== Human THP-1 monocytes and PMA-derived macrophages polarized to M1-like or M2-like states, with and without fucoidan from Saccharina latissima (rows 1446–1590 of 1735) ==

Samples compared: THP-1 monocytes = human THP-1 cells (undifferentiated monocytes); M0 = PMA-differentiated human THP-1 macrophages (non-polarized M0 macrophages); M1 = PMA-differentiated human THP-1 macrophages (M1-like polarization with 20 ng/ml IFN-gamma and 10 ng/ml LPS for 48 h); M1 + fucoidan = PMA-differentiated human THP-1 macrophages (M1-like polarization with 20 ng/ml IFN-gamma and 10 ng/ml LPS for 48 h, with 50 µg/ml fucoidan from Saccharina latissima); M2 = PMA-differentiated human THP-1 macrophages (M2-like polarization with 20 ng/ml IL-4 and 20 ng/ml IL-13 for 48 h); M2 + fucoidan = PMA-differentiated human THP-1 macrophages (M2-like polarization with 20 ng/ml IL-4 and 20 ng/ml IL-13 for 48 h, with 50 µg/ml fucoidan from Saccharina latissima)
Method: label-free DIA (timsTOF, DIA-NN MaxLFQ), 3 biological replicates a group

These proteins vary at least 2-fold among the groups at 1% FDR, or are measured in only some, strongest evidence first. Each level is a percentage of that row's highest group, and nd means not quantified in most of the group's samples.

LRSAM1, E3 ubiquitin-protein ligase LRSAM1; THP-1 monocytes = 49, M0 = 85, M1 = 100, M1 + fucoidan = 86, M2 = 93, M2 + fucoidan = 98
YJU2, Splicing factor YJU2; THP-1 monocytes = 100, M0 = nd, M1 = 46, M1 + fucoidan = 58, M2 = 42, M2 + fucoidan = 49
RSRC2, Arginine/serine-rich coiled-coil protein 2; THP-1 monocytes = 100, M0 = 40, M1 = 42, M1 + fucoidan = 45, M2 = 46, M2 + fucoidan = 54
ATP5PF, ATP synthase peripheral stalk subunit F6, mitochondrial; THP-1 monocytes = 45, M0 = 87, M1 = 84, M1 + fucoidan = 76, M2 = 96, M2 + fucoidan = 100
POSTN, Periostin; THP-1 monocytes = 39, M0 = 75, M1 = 100, M1 + fucoidan = 83, M2 = 93, M2 + fucoidan = 86
PCYT2, Ethanolamine-phosphate cytidylyltransferase; THP-1 monocytes = 100, M0 = 58, M1 = 48, M1 + fucoidan = 53, M2 = 63, M2 + fucoidan = 59
HMGB1, High mobility group protein B1; THP-1 monocytes = 100, M0 = 55, M1 = 48, M1 + fucoidan = 53, M2 = 67, M2 + fucoidan = 58
SPPL2B, Signal peptide peptidase-like 2B; THP-1 monocytes = 92, M0 = 100, M1 = 53, M1 + fucoidan = 36, M2 = 47, M2 + fucoidan = 60
GNA15, Guanine nucleotide-binding protein subunit alpha-15; THP-1 monocytes = 100, M0 = nd, M1 = nd, M1 + fucoidan = 47, M2 = 59, M2 + fucoidan = 35
PEDS1, Plasmanylethanolamine desaturase 1; THP-1 monocytes = 40, M0 = 100, M1 = 94, M1 + fucoidan = 94, M2 = 87, M2 + fucoidan = 75
TBC1D17, TBC1 domain family member 17; THP-1 monocytes = 46, M0 = 100, M1 = 85, M1 + fucoidan = 78, M2 = 74, M2 + fucoidan = 68
EMC6, ER membrane protein complex subunit 6; THP-1 monocytes = 43, M0 = 96, M1 = 88, M1 + fucoidan = 85, M2 = 92, M2 + fucoidan = 100
VMA12, Vacuolar ATPase assembly protein VMA12; THP-1 monocytes = 44, M0 = 100, M1 = 100, M1 + fucoidan = 91, M2 = 95, M2 + fucoidan = 92
NDUFB8, NADH dehydrogenase [ubiquinone] 1 beta subcomplex subunit 8, mitochondrial; THP-1 monocytes = 44, M0 = 99, M1 = 100, M1 + fucoidan = 89, M2 = 94, M2 + fucoidan = 99
ATXN7L3B, Ataxin-7-like protein 3B; THP-1 monocytes = 100, M0 = nd, M1 = 59, M1 + fucoidan = 54, M2 = 45, M2 + fucoidan = 44
C9orf78, Splicing factor C9orf78; THP-1 monocytes = 100, M0 = 45, M1 = 51, M1 + fucoidan = 44, M2 = 71, M2 + fucoidan = 71
SMAD2, Mothers against decapentaplegic homolog 2; THP-1 monocytes = 100, M0 = 47, M1 = 58, M1 + fucoidan = 55, M2 = 64, M2 + fucoidan = 52
FCER2, Low affinity immunoglobulin epsilon Fc receptor; THP-1 monocytes = 18, M0 = nd, M1 = nd, M1 + fucoidan = nd, M2 = 77, M2 + fucoidan = 100
AACS, Acetoacetyl-CoA synthetase; THP-1 monocytes = 100, M0 = 46, M1 = 56, M1 + fucoidan = 49, M2 = 51, M2 + fucoidan = 41
GSTM3, Glutathione S-transferase Mu 3; THP-1 monocytes = 100, M0 = 57, M1 = 48, M1 + fucoidan = 48, M2 = 43, M2 + fucoidan = 52
TMEM70, Transmembrane protein 70, mitochondrial; THP-1 monocytes = 45, M0 = 82, M1 = 88, M1 + fucoidan = 78, M2 = 100, M2 + fucoidan = 85
RMND1, Required for meiotic nuclear division protein 1 homolog; THP-1 monocytes = 46, M0 = 96, M1 = 100, M1 + fucoidan = 90, M2 = 78, M2 + fucoidan = 80
LONP2, Lon protease homolog 2, peroxisomal; THP-1 monocytes = 46, M0 = 100, M1 = 90, M1 + fucoidan = 82, M2 = 83, M2 + fucoidan = 80
HIP1, Huntingtin-interacting protein 1; THP-1 monocytes = 100, M0 = 66, M1 = 37, M1 + fucoidan = 56, M2 = 49, M2 + fucoidan = 56
MR1, Major histocompatibility complex class I-related protein 1; THP-1 monocytes = 31, M0 = 76, M1 = 100, M1 + fucoidan = 86, M2 = 58, M2 + fucoidan = 65
ACAT2, Acetyl-CoA acetyltransferase, cytosolic; THP-1 monocytes = 100, M0 = 52, M1 = 49, M1 + fucoidan = 48, M2 = 51, M2 + fucoidan = 50
USP13, Ubiquitin carboxyl-terminal hydrolase 13; THP-1 monocytes = 100, M0 = nd, M1 = 44, M1 + fucoidan = 68, M2 = 49, M2 + fucoidan = 51
PAPSS2, Bifunctional 3'-phosphoadenosine 5'-phosphosulfate synthase 2; THP-1 monocytes = 43, M0 = 54, M1 = 43, M1 + fucoidan = 50, M2 = 87, M2 + fucoidan = 100
TDRKH, Tudor and KH domain-containing protein; THP-1 monocytes = 45, M0 = 81, M1 = 88, M1 + fucoidan = 100, M2 = 73, M2 + fucoidan = 80
UQCC1, Ubiquinol-cytochrome c reductase complex assembly factor 1; THP-1 monocytes = 50, M0 = 100, M1 = 93, M1 + fucoidan = 92, M2 = 90, M2 + fucoidan = 92
AGT, Angiotensinogen; THP-1 monocytes = 95, M0 = 82, M1 = 74, M1 + fucoidan = 100, M2 = 44, M2 + fucoidan = 42
CKMT1A, Creatine kinase U-type, mitochondrial; THP-1 monocytes = nd, M0 = 59, M1 = 49, M1 + fucoidan = 47, M2 = 100, M2 + fucoidan = 72
UBE2S, Ubiquitin-conjugating enzyme E2 S; THP-1 monocytes = 100, M0 = nd, M1 = nd, M1 + fucoidan = nd, M2 = nd, M2 + fucoidan = 28
CHD1, Chromodomain-helicase-DNA-binding protein 1; THP-1 monocytes = 100, M0 = 30, M1 = 59, M1 + fucoidan = 69, M2 = 65, M2 + fucoidan = 57
STK39, STE20/SPS1-related proline-alanine-rich protein kinase; THP-1 monocytes = 100, M0 = 42, M1 = 40, M1 + fucoidan = 41, M2 = 36, M2 + fucoidan = 42
NSL1, Kinetochore-associated protein NSL1 homolog; THP-1 monocytes = 100, M0 = 35, M1 = 62, M1 + fucoidan = 69, M2 = 80, M2 + fucoidan = nd
MTHFS, 5-formyltetrahydrofolate cyclo-ligase; THP-1 monocytes = 49, M0 = 100, M1 = 96, M1 + fucoidan = 82, M2 = 72, M2 + fucoidan = 68
RGS19, Regulator of G-protein signaling 19; THP-1 monocytes = 100, M0 = 43, M1 = 58, M1 + fucoidan = 54, M2 = 64, M2 + fucoidan = 47
TXNDC17, Thioredoxin domain-containing protein 17; THP-1 monocytes = 42, M0 = 75, M1 = 50, M1 + fucoidan = 67, M2 = 95, M2 + fucoidan = 100
MAZ, Myc-associated zinc finger protein; THP-1 monocytes = 100, M0 = nd, M1 = 38, M1 + fucoidan = 46, M2 = 44, M2 + fucoidan = 48
RSBN1L, Lysine-specific demethylase RSBN1L; THP-1 monocytes = 100, M0 = 42, M1 = 45, M1 + fucoidan = 49, M2 = nd, M2 + fucoidan = 44
NOC4L, Nucleolar complex protein 4 homolog; THP-1 monocytes = 100, M0 = 47, M1 = 45, M1 + fucoidan = 51, M2 = 58, M2 + fucoidan = 54
PDCD2L, Programmed cell death protein 2-like; THP-1 monocytes = 100, M0 = 39, M1 = nd, M1 + fucoidan = 48, M2 = 61, M2 + fucoidan = 48
CD109, CD109 antigen; THP-1 monocytes = 49, M0 = 94, M1 = 68, M1 + fucoidan = 96, M2 = 100, M2 + fucoidan = 90
PGS1, CDP-diacylglycerol--glycerol-3-phosphate 3-phosphatidyltransferase, mitochondrial; THP-1 monocytes = 42, M0 = 89, M1 = 99, M1 + fucoidan = 100, M2 = 92, M2 + fucoidan = 74
NDUFB7, NADH dehydrogenase [ubiquinone] 1 beta subcomplex subunit 7; THP-1 monocytes = 38, M0 = 77, M1 = 82, M1 + fucoidan = 91, M2 = 83, M2 + fucoidan = 100
APH1B, Gamma-secretase subunit APH-1B; THP-1 monocytes = 44, M0 = 83, M1 = 100, M1 + fucoidan = 90, M2 = 65, M2 + fucoidan = 73
HOMER3, Homer protein homolog 3; THP-1 monocytes = 100, M0 = 52, M1 = 51, M1 + fucoidan = 57, M2 = 49, M2 + fucoidan = 51
AKAP1, A-kinase anchor protein 1, mitochondrial; THP-1 monocytes = 100, M0 = 57, M1 = 49, M1 + fucoidan = 64, M2 = 58, M2 + fucoidan = 65
PIGO, GPI ethanolamine phosphate transferase 3, catalytic subunit; THP-1 monocytes = 32, M0 = 81, M1 = 95, M1 + fucoidan = 87, M2 = 100, M2 + fucoidan = 74
MTRR, Methionine synthase reductase; THP-1 monocytes = 100, M0 = 64, M1 = 47, M1 + fucoidan = 51, M2 = 53, M2 + fucoidan = 51
RXRA, Retinoic acid receptor RXR-alpha; THP-1 monocytes = 100, M0 = 57, M1 = 55, M1 + fucoidan = 50, M2 = 47, M2 + fucoidan = 46
TAPT1, Transmembrane anterior posterior transformation protein 1 homolog; THP-1 monocytes = 45, M0 = 95, M1 = 75, M1 + fucoidan = 100, M2 = 81, M2 + fucoidan = 76
TMTC3, Protein O-mannosyl-transferase TMTC3; THP-1 monocytes = 48, M0 = 100, M1 = 91, M1 + fucoidan = 89, M2 = 85, M2 + fucoidan = 86
VAV2, Guanine nucleotide exchange factor VAV2; THP-1 monocytes = 100, M0 = nd, M1 = nd, M1 + fucoidan = nd, M2 = nd, M2 + fucoidan = 33
EZH2, Histone-lysine N-methyltransferase EZH2; THP-1 monocytes = 100, M0 = 43, M1 = 58, M1 + fucoidan = 56, M2 = 49, M2 + fucoidan = 49
DAAM1, Disheveled-associated activator of morphogenesis 1; THP-1 monocytes = nd, M0 = nd, M1 = 70, M1 + fucoidan = 34, M2 = 100, M2 + fucoidan = 92
PRKD2, Serine/threonine-protein kinase D2; THP-1 monocytes = 100, M0 = 37, M1 = 60, M1 + fucoidan = 55, M2 = 56, M2 + fucoidan = 49
COL1A1, Collagen alpha-1(I) chain; THP-1 monocytes = 46, M0 = 77, M1 = 81, M1 + fucoidan = 100, M2 = 75, M2 + fucoidan = 99
TLR2, Toll-like receptor 2; THP-1 monocytes = 93, M0 = 68, M1 = 76, M1 + fucoidan = 100, M2 = 55, M2 + fucoidan = 45
C6orf47, Uncharacterized protein C6orf47; THP-1 monocytes = 35, M0 = 91, M1 = 100, M1 + fucoidan = 85, M2 = 87, M2 + fucoidan = 90
PIP5K1C, Phosphatidylinositol 4-phosphate 5-kinase type-1 gamma; THP-1 monocytes = 49, M0 = 82, M1 = 85, M1 + fucoidan = 93, M2 = 100, M2 + fucoidan = 96
GPR108, Protein GPR108; THP-1 monocytes = 34, M0 = 80, M1 = 100, M1 + fucoidan = 92, M2 = 68, M2 + fucoidan = 57
KANK2, KN motif and ankyrin repeat domain-containing protein 2; THP-1 monocytes = 49, M0 = 100, M1 = 67, M1 + fucoidan = 77, M2 = 77, M2 + fucoidan = 65
BTF3, Transcription factor BTF3; THP-1 monocytes = 100, M0 = 57, M1 = 49, M1 + fucoidan = 49, M2 = 73, M2 + fucoidan = 70
PEX3, Peroxisomal biogenesis factor 3; THP-1 monocytes = 44, M0 = 80, M1 = 100, M1 + fucoidan = 74, M2 = 84, M2 + fucoidan = 80
L3MBTL3, Lethal(3)malignant brain tumor-like protein 3; THP-1 monocytes = 100, M0 = nd, M1 = nd, M1 + fucoidan = nd, M2 = nd, M2 + fucoidan = 40
SPATS2L, SPATS2-like protein; THP-1 monocytes = 49, M0 = 64, M1 = 83, M1 + fucoidan = 72, M2 = 90, M2 + fucoidan = 100
ZCRB1, Zinc finger CCHC-type and RNA-binding motif-containing protein 1; THP-1 monocytes = 37, M0 = nd, M1 = 100, M1 + fucoidan = nd, M2 = 51, M2 + fucoidan = 35
MTA1, Metastasis-associated protein MTA1; THP-1 monocytes = 100, M0 = 49, M1 = 51, M1 + fucoidan = 48, M2 = 58, M2 + fucoidan = 49
ACSS1, Acetyl-coenzyme A synthetase 2-like, mitochondrial; THP-1 monocytes = 48, M0 = 75, M1 = 100, M1 + fucoidan = 86, M2 = 74, M2 + fucoidan = 79
YIPF1, Protein YIPF1; THP-1 monocytes = nd, M0 = 100, M1 = 65, M1 + fucoidan = nd, M2 = 48, M2 + fucoidan = 52
MICOS13, MICOS complex subunit MIC13; THP-1 monocytes = 48, M0 = 100, M1 = 86, M1 + fucoidan = 92, M2 = 92, M2 + fucoidan = 96
SPPL2A, Signal peptide peptidase-like 2A; THP-1 monocytes = 41, M0 = 67, M1 = 82, M1 + fucoidan = 100, M2 = 74, M2 + fucoidan = 89
PLEKHO1, Pleckstrin homology domain-containing family O member 1; THP-1 monocytes = nd, M0 = 58, M1 = 97, M1 + fucoidan = 100, M2 = 50, M2 + fucoidan = 55
MT-ND2, NADH-ubiquinone oxidoreductase chain 2; THP-1 monocytes = 34, M0 = 86, M1 = 67, M1 + fucoidan = 71, M2 = 80, M2 + fucoidan = 100
ADPRH, ADP-ribosylhydrolase ARH1; THP-1 monocytes = 49, M0 = 100, M1 = 85, M1 + fucoidan = 70, M2 = 78, M2 + fucoidan = 76
CEP97, Centrosomal protein of 97 kDa; THP-1 monocytes = 100, M0 = nd, M1 = nd, M1 + fucoidan = nd, M2 = nd, M2 + fucoidan = 32
ZC3H12D, Probable ribonuclease ZC3H12D; THP-1 monocytes = 45, M0 = 88, M1 = 89, M1 + fucoidan = 100, M2 = 74, M2 + fucoidan = 70
ZMYM4, Zinc finger MYM-type protein 4; THP-1 monocytes = 100, M0 = 49, M1 = 54, M1 + fucoidan = 52, M2 = 54, M2 + fucoidan = 51
BRK1, Protein BRICK1; THP-1 monocytes = 36, M0 = 100, M1 = 88, M1 + fucoidan = 88, M2 = 99, M2 + fucoidan = 89
TPCN1, Two pore channel protein 1; THP-1 monocytes = 41, M0 = 96, M1 = 100, M1 + fucoidan = 89, M2 = 74, M2 + fucoidan = 88
DTD1, D-aminoacyl-tRNA deacylase 1; THP-1 monocytes = 100, M0 = 59, M1 = 47, M1 + fucoidan = 59, M2 = 56, M2 + fucoidan = 52
TRIM26, Tripartite motif-containing protein 26; THP-1 monocytes = 40, M0 = 78, M1 = 100, M1 + fucoidan = 91, M2 = 69, M2 + fucoidan = 83
NFYB, Nuclear transcription factor Y subunit beta; THP-1 monocytes = 100, M0 = 56, M1 = 54, M1 + fucoidan = 54, M2 = 48, M2 + fucoidan = 57
PPP4R3B, Serine/threonine-protein phosphatase 4 regulatory subunit 3B; THP-1 monocytes = 100, M0 = 48, M1 = 52, M1 + fucoidan = 56, M2 = 47, M2 + fucoidan = 52
APOBEC3G, DNA dC->dU-editing enzyme APOBEC-3G; THP-1 monocytes = 46, M0 = 48, M1 = 100, M1 + fucoidan = 78, M2 = 53, M2 + fucoidan = 57
GNPNAT1, Glucosamine 6-phosphate N-acetyltransferase; THP-1 monocytes = 100, M0 = 68, M1 = 57, M1 + fucoidan = 49, M2 = 56, M2 + fucoidan = 65
MTF2, Metal-response element-binding transcription factor 2; THP-1 monocytes = 100, M0 = 58, M1 = nd, M1 + fucoidan = 56, M2 = 42, M2 + fucoidan = 57
METTL2B, tRNA N(3)-cytidine methyltransferase METTL2B; THP-1 monocytes = 100, M0 = nd, M1 = nd, M1 + fucoidan = nd, M2 = 45, M2 + fucoidan = 41
NOL7, U3 small nucleolar RNA-associated protein NOL7; THP-1 monocytes = 100, M0 = 49, M1 = 47, M1 + fucoidan = 50, M2 = 47, M2 + fucoidan = 52
KBTBD11, Kelch repeat and BTB domain-containing protein 11; THP-1 monocytes = 100, M0 = 75, M1 = 46, M1 + fucoidan = 65, M2 = 57, M2 + fucoidan = 57
RUNX3, Runt-related transcription factor 3; THP-1 monocytes = 44, M0 = 74, M1 = 88, M1 + fucoidan = 100, M2 = 70, M2 + fucoidan = 76
ST14, Suppressor of tumorigenicity 14 protein; THP-1 monocytes = 46, M0 = 100, M1 = 67, M1 + fucoidan = 70, M2 = 81, M2 + fucoidan = 88
RCL1, RNA 3'-terminal phosphate cyclase-like protein; THP-1 monocytes = 100, M0 = 52, M1 = 55, M1 + fucoidan = 47, M2 = 52, M2 + fucoidan = 53
C1orf122, Uncharacterized protein C1orf122; THP-1 monocytes = 47, M0 = 58, M1 = 55, M1 + fucoidan = 73, M2 = 88, M2 + fucoidan = 100
SLAMF8, SLAM family member 8; THP-1 monocytes = nd, M0 = 59, M1 = 75, M1 + fucoidan = 100, M2 = 39, M2 + fucoidan = 41
REEP3, Receptor expression-enhancing protein 3; THP-1 monocytes = 33, M0 = 100, M1 = 95, M1 + fucoidan = 72, M2 = 63, M2 + fucoidan = 67
UBAP2, Ubiquitin-associated protein 2; THP-1 monocytes = 100, M0 = 47, M1 = 66, M1 + fucoidan = 55, M2 = 52, M2 + fucoidan = 45
ZFYVE19, Abscission/NoCut checkpoint regulator; THP-1 monocytes = 47, M0 = 75, M1 = 82, M1 + fucoidan = 96, M2 = 100, M2 + fucoidan = 93
SAMD1, Sterile alpha motif domain-containing protein 1; THP-1 monocytes = 100, M0 = 43, M1 = nd, M1 + fucoidan = nd, M2 = 65, M2 + fucoidan = 49
PLTP, Phospholipid transfer protein; THP-1 monocytes = 38, M0 = nd, M1 = 100, M1 + fucoidan = 67, M2 = 83, M2 + fucoidan = 66
FCGRT, IgG receptor FcRn large subunit p51; THP-1 monocytes = 46, M0 = 88, M1 = 100, M1 + fucoidan = 95, M2 = 87, M2 + fucoidan = 88
UQCC4, Ubiquinol-cytochrome c reductase complex assembly factor 4; THP-1 monocytes = 39, M0 = 83, M1 = 77, M1 + fucoidan = 100, M2 = 74, M2 + fucoidan = 72
PTGR3, Prostaglandin reductase 3; THP-1 monocytes = 50, M0 = 87, M1 = 100, M1 + fucoidan = 95, M2 = 72, M2 + fucoidan = 73
ENOSF1, Mitochondrial enolase superfamily member 1; THP-1 monocytes = 50, M0 = 83, M1 = 100, M1 + fucoidan = 89, M2 = 90, M2 + fucoidan = 84
PLEKHA2, Pleckstrin homology domain-containing family A member 2; THP-1 monocytes = 41, M0 = 80, M1 = 96, M1 + fucoidan = 100, M2 = 73, M2 + fucoidan = 65
MTFR1L, Mitochondrial fission regulator 1-like; THP-1 monocytes = 45, M0 = 87, M1 = 74, M1 + fucoidan = 67, M2 = 100, M2 + fucoidan = 99
GPR89A/GPR89B, Golgi pH regulator A; THP-1 monocytes = 45, M0 = 89, M1 = 87, M1 + fucoidan = 100, M2 = 85, M2 + fucoidan = 76
IFT25, Intraflagellar transport protein 25 homolog; THP-1 monocytes = 100, M0 = 57, M1 = 48, M1 + fucoidan = 52, M2 = 59, M2 + fucoidan = 44
IMP3, U3 small nucleolar ribonucleoprotein protein IMP3; THP-1 monocytes = 100, M0 = 45, M1 = 63, M1 + fucoidan = 55, M2 = 56, M2 + fucoidan = 53
MAN1A2, Mannosyl-oligosaccharide 1,2-alpha-mannosidase IB; THP-1 monocytes = 44, M0 = 97, M1 = 97, M1 + fucoidan = 100, M2 = 100, M2 + fucoidan = 90
METTL5, rRNA N(6)-adenosine-methyltransferase METTL5; THP-1 monocytes = 100, M0 = 59, M1 = 46, M1 + fucoidan = 50, M2 = 51, M2 + fucoidan = 55
LRRC41, Leucine-rich repeat-containing protein 41; THP-1 monocytes = 100, M0 = nd, M1 = nd, M1 + fucoidan = nd, M2 = nd, M2 + fucoidan = 39
SDF2, Stromal cell-derived factor 2; THP-1 monocytes = 45, M0 = 87, M1 = 75, M1 + fucoidan = 84, M2 = 100, M2 + fucoidan = 83
ARSD, Arylsulfatase D; THP-1 monocytes = 34, M0 = 78, M1 = 86, M1 + fucoidan = 100, M2 = 91, M2 + fucoidan = 67
TAMM41, Phosphatidate cytidylyltransferase, mitochondrial; THP-1 monocytes = 46, M0 = 100, M1 = nd, M1 + fucoidan = 80, M2 = 99, M2 + fucoidan = 88
PPFIBP2, Liprin-beta-2; THP-1 monocytes = 71, M0 = 36, M1 = 44, M1 + fucoidan = nd, M2 = 89, M2 + fucoidan = 100
GOSR1, Golgi SNAP receptor complex member 1; THP-1 monocytes = 49, M0 = 81, M1 = 81, M1 + fucoidan = 81, M2 = 100, M2 + fucoidan = 84
EEF1AKMT1, EEF1A lysine methyltransferase 1; THP-1 monocytes = 100, M0 = nd, M1 = 50, M1 + fucoidan = 45, M2 = 39, M2 + fucoidan = 58
TMEM68, DGAT1/2-independent enzyme synthesizing storage lipids; THP-1 monocytes = 47, M0 = 87, M1 = 98, M1 + fucoidan = 100, M2 = 89, M2 + fucoidan = 78
TMEM201, Transmembrane protein 201; THP-1 monocytes = 41, M0 = 88, M1 = 82, M1 + fucoidan = 100, M2 = 79, M2 + fucoidan = 60
HDAC2, Histone deacetylase 2; THP-1 monocytes = 100, M0 = 53, M1 = 47, M1 + fucoidan = 48, M2 = 63, M2 + fucoidan = 70
RANBP1, Ran-specific GTPase-activating protein; THP-1 monocytes = 100, M0 = 58, M1 = 41, M1 + fucoidan = 50, M2 = 62, M2 + fucoidan = 57
MAIP1, m-AAA protease-interacting protein 1, mitochondrial; THP-1 monocytes = 38, M0 = 95, M1 = 100, M1 + fucoidan = 73, M2 = 70, M2 + fucoidan = 71
DDX55, ATP-dependent RNA helicase DDX55; THP-1 monocytes = 100, M0 = 61, M1 = 43, M1 + fucoidan = 72, M2 = 69, M2 + fucoidan = 51
NME6, Nucleoside diphosphate kinase 6; THP-1 monocytes = 43, M0 = 96, M1 = 85, M1 + fucoidan = 100, M2 = 73, M2 + fucoidan = 85
NFATC2IP, NFATC2-interacting protein; THP-1 monocytes = 100, M0 = 53, M1 = 64, M1 + fucoidan = 51, M2 = 57, M2 + fucoidan = 38
KIN, DNA/RNA-binding protein KIN17; THP-1 monocytes = 100, M0 = 51, M1 = 49, M1 + fucoidan = 50, M2 = 46, M2 + fucoidan = 48
GCFC2, Intron Large complex component GCFC2; THP-1 monocytes = 100, M0 = nd, M1 = nd, M1 + fucoidan = 44, M2 = 48, M2 + fucoidan = 54
CMPK2, UMP-CMP kinase 2, mitochondrial; THP-1 monocytes = 100, M0 = nd, M1 = 97, M1 + fucoidan = 61, M2 = nd, M2 + fucoidan = 44
PURA, Transcriptional activator protein Pur-alpha; THP-1 monocytes = 48, M0 = 100, M1 = 75, M1 + fucoidan = 77, M2 = 95, M2 + fucoidan = 94
FOXJ3, Forkhead box protein J3; THP-1 monocytes = 100, M0 = 44, M1 = 42, M1 + fucoidan = 55, M2 = 55, M2 + fucoidan = 44
SLC1A5, Neutral amino acid transporter B(0); THP-1 monocytes = 100, M0 = 52, M1 = 63, M1 + fucoidan = 49, M2 = 56, M2 + fucoidan = 61
WDFY2, WD repeat and FYVE domain-containing protein 2; THP-1 monocytes = 100, M0 = 54, M1 = 55, M1 + fucoidan = 45, M2 = 43, M2 + fucoidan = 59
DPAGT1, UDP-N-acetylglucosamine--dolichyl-phosphate N-acetylglucosaminephosphotransferase; THP-1 monocytes = 45, M0 = 100, M1 = 90, M1 + fucoidan = 93, M2 = 63, M2 + fucoidan = 92
TRIM59, Tripartite motif-containing protein 59; THP-1 monocytes = 100, M0 = nd, M1 = nd, M1 + fucoidan = nd, M2 = 39, M2 + fucoidan = 49
TXN2, Thioredoxin, mitochondrial; THP-1 monocytes = 45, M0 = 71, M1 = 88, M1 + fucoidan = 100, M2 = 75, M2 + fucoidan = 68
KIAA2013, Uncharacterized protein KIAA2013; THP-1 monocytes = 44, M0 = 91, M1 = 68, M1 + fucoidan = 100, M2 = 79, M2 + fucoidan = 73
SIRPB1, Signal-regulatory protein beta-1; THP-1 monocytes = 100, M0 = nd, M1 = nd, M1 + fucoidan = nd, M2 = nd, M2 + fucoidan = 36
TMT1B, Thiol S-methyltransferase TMT1B; THP-1 monocytes = 48, M0 = 98, M1 = 100, M1 + fucoidan = 88, M2 = 83, M2 + fucoidan = 82
HPF1, Histone PARylation factor 1; THP-1 monocytes = 100, M0 = 49, M1 = 53, M1 + fucoidan = 58, M2 = 45, M2 + fucoidan = 47
PPP3R1, Calcineurin subunit B type 1; THP-1 monocytes = 100, M0 = 40, M1 = 49, M1 + fucoidan = 49, M2 = 53, M2 + fucoidan = 42
NCR3LG1, Natural cytotoxicity triggering receptor 3 ligand 1; THP-1 monocytes = 100, M0 = nd, M1 = nd, M1 + fucoidan = nd, M2 = nd, M2 + fucoidan = 40
DDX59, Probable ATP-dependent RNA helicase DDX59; THP-1 monocytes = 100, M0 = 51, M1 = 53, M1 + fucoidan = 40, M2 = 51, M2 + fucoidan = 47